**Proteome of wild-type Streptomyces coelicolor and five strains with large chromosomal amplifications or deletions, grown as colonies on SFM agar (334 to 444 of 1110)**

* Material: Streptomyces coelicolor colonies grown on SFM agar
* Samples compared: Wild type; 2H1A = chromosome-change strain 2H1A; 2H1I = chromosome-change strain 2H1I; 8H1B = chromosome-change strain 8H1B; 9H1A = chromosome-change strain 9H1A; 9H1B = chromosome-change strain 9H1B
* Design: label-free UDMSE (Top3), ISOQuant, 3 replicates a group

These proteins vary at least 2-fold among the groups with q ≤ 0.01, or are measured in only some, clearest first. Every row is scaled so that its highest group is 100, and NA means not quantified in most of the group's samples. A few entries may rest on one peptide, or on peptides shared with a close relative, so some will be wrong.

gene	protein	Wild type	2H1A	2H1I	8H1B	9H1A	9H1B
SCO2637	Serine protease (Putative secreted protein)	24	24	88	51	100	44
SCO0881	Pirin family protein	100	51	26	54	16	79
mqnE	Aminodeoxyfutalosine synthase	28	37	70	40	100	45
SCO6433	(S)-ureidoglycine aminohydrolase cupin domain-containing protein	18	29	51	91	75	100
SCO2592	Exopolysaccharide phosphotransferase SCO2592	17	71	84	34	100	31
SCO6650	6-carboxy-5,6,7,8-tetrahydropterin synthase	64	100	42	46	23	38
SCO4198	DNA-binding protein	72	75	24	85	28	100
SCO5952	Membrane protein	24	74	59	100	72	86
SCO0392	Methyltransferase	31	100	26	69	33	68
SCO2813	Bacterial bifunctional deaminase-reductase C-terminal domain-containing protein	100	89	28	79	29	75
SCO3101	Lipoprotein	100	64	43	71	31	81
SCO5192	ABC1 atypical kinase-like domain-containing protein	68	82	38	100	29	92
SCO3006	Acetyltransferase	22	26	89	33	100	28
SCO6106	Acyl-CoA dehydrogenase	100	79	18	55	28	49
SCO2876	Acetyltransferase	NA	NA	79	13	100	NA
SCO0648		100	93	27	90	27	93
atpG	ATP synthase gamma chain	58	48	95	37	100	38
SCO3324	DUF5667 domain-containing protein	96	100	19	65	23	94
SCO3845	Serine/threonine protein phosphatase PstP	100	67	38	69	31	73
tam	Trans-aconitate 2-methyltransferase	18	16	100	20	23	19
SCO4253	Phage tail sheath family protein	21	28	91	44	100	41
SCO3078	Secreted protein	48	44	50	74	25	100
SCO4411	Calcium binding protein	93	100	41	88	32	91
SCO5275	ATP/GTP binding protein	100	41	32	45	26	50
SCO1192	DUF779 domain-containing protein	85	34	70	80	24	100
SCO5798	Secreted protein	100	44	21	31	19	31
SCO2369	Alkyl hydroperoxide reductase E	31	44	100	48	89	46
SCO5243		100	82	48	71	25	76
SCO2616	Membrane protein	78	100	54	42	33	25
SCO2205	Uncharacterized protein	NA	NA	100	NA	11	NA
pheT	Phenylalanine--tRNA ligase beta subunit	30	42	77	37	100	39
SCO0932	Integral membrane protein	100	45	NA	28	NA	30
SCO1373	Glutamate--cysteine ligase	14	54	49	72	100	52
SCO1612	Aldehyde dehydrogenase	100	74	31	87	25	79
SCO7617	SAM-dependent methyltransferase	100	35	38	26	44	18
SCO0644		40	100	16	23	21	22
SCO6437	ATP-grasp domain-containing protein	100	72	29	84	42	89
SCO2594	Exopolysaccharide phosphotransferase SCO2594	15	36	53	27	100	47
SCO1141	YjbQ family protein	100	66	NA	58	23	59
SCO2271	Htaa domain-containing protein	65	100	39	84	22	87
SCO6652	Methyltransferase domain-containing protein	30	100	42	35	21	39
SCO3144	Two-component system response regulator	100	97	NA	84	30	79
def4	Peptide deformylase 4	100	47	19	32	23	30
SCO3224	ABC transporter ATP-binding protein	7	14	100	14	14	17
SCO0201	Integral membrane protein SCJ12.13c	47	18	100	28	95	36
ppc	Phosphoenolpyruvate carboxylase	35	45	98	59	100	59
SCO4584	Membrane protein	28	45	46	100	84	97
SCO1090	Phosphodiesterase	100	62	29	76	27	70
SCO1897	Lactose phosphotransferase system repressor	31	54	81	100	89	88
SCO4963	ABC-type xenobiotic transporter	14	27	83	47	100	38
SCO5321	Putative polyketide hydroxylase	100	18	NA	21	NA	23
SCO6134	Regulatory protein	NA	16	95	NA	100	NA
SCO2887	Membrane protein	34	47	100	65	79	60
SCO0378	Conserved secreted protein	100	71	48	71	26	75
SCO6497		100	22	22	21	21	20
dxr	1-deoxy-D-xylulose 5-phosphate reductoisomerase	30	44	60	50	100	49
SCO3913	N-acetyltransferase domain-containing protein	30	24	81	41	100	40
SCO2444	Fatty acid synthase	40	31	81	28	100	32
SCO6983	Glyoxalase/fosfomycin resistance/dioxygenase domain-containing protein	74	100	24	82	22	96
SCO6085	Aminoglycoside phosphotransferase domain-containing protein	57	48	100	27	98	28
SCO4246	Gp5/Type VI secretion system Vgr protein OB-fold domain-containing protein	14	52	100	77	88	74
SCO5783	RCK C-terminal domain-containing protein	100	32	28	21	31	25
SCO1803	Oxidoreductase	NA	28	32	NA	100	17
SCO0723	Nucleoside/nucleotide kinase family protein	NA	20	100	33	58	32
SCO3196	Fructose-specific permease	100	83	49	69	27	65
SCO6482	SRPBCC family protein	100	68	41	66	34	67
SCO6745	SalK	16	17	18	15	100	13
SCO6026	Fatty acid oxidation complex alpha-subunit	33	46	100	44	84	39
SCO1766	Glycohydrolase	100	89	39	72	39	77
SCO4590	Glyoxalase-like domain-containing protein	86	100	55	80	34	88
SCO3652	Membrane protein	100	71	41	67	26	70
SCO0919	PRC and DUF2382 domain-containing protein	100	18	NA	16	NA	22
SCO2521	Uncharacterized protein	100	39	22	31	14	33
SCO4421	TetR-family transcriptional regulatory protein	100	68	26	82	20	84
SCO6211	Uricase	NA	17	66	NA	100	NA
pdxT	Pyridoxal 5'-phosphate synthase subunit PdxT	25	NA	82	27	100	33
SCO5405	Transcriptional regulator	31	48	100	58	99	60
SCO0374	ABC transport protein	100	66	NA	16	NA	17
SCO7304	FAD-dependent oxidoreductase 2 FAD-binding domain-containing protein	100	83	21	NA	39	NA
SCO1048	Secreted protein	100	59	32	51	28	56
SCO3233		16	29	100	19	51	16
SCO0222	Acetyltransferase	34	24	100	37	NA	27
atpH	ATP synthase subunit delta	75	39	100	35	84	40
SCO6637	CBS domain-containing protein	100	96	33	78	36	84
SCO6155	Pyruvate dehydrogenase	80	84	32	89	32	100
SCO2795	Sugar binding secreted protein	100	35	74	37	61	37
xlnC	Endo-1,4-beta-xylanase C	NA	NA	100	14	NA	NA
SCO1636	WYL domain-containing protein	100	68	24	40	25	39
SCO3478	Dehydrogenase	81	NA	100	25	17	16
SCO4566		100	53	29	53	34	51
SCO1289	GntR-family regulatory protein	42	100	31	53	33	59
SCO1085	Acyltransferase	39	32	19	99	NA	100
SCO5999		37	50	75	60	100	59
SCO0615	Secreted protein	64	73	17	100	NA	90
SCO4031	Integral membrane transport protein	26	65	100	81	91	87
SCO0357	Probable GntR-family regulator (Putative secreted protein)	54	57	100	48	28	37
SCO5651	Rossmann fold nucleotide-binding protein	28	30	66	34	100	37
SCO3485	LacI-family transcriptional regulator	100	34	45	30	19	32
SCO2882		20	NA	77	NA	100	NA
atpA	ATP synthase subunit alpha	67	52	94	43	100	45
SCO2789		31	43	72	34	100	35
SCO2761	Secreted tripeptidyl aminopeptidase	74	58	100	45	98	40
SCO1296	DUF885 domain-containing protein	41	47	84	43	100	47
SCO2021	DUF541 domain-containing protein	100	84	39	68	31	69
thiE	Thiamine-phosphate synthase	73	100	46	81	36	84
rbfA	Ribosome-binding factor A	36	38	68	38	100	45
SCO5166	RNA helicase	31	95	72	100	92	87
SCO1201	Reductase	36	28	73	30	100	34
sapA	Spore-associated protein A	100	38	30	66	46	72
SCO3145	Secreted protein	72	100	26	57	31	39
SCO2885	Carboxymuconolactone decarboxylase-like domain-containing protein	22	41	68	23	100	24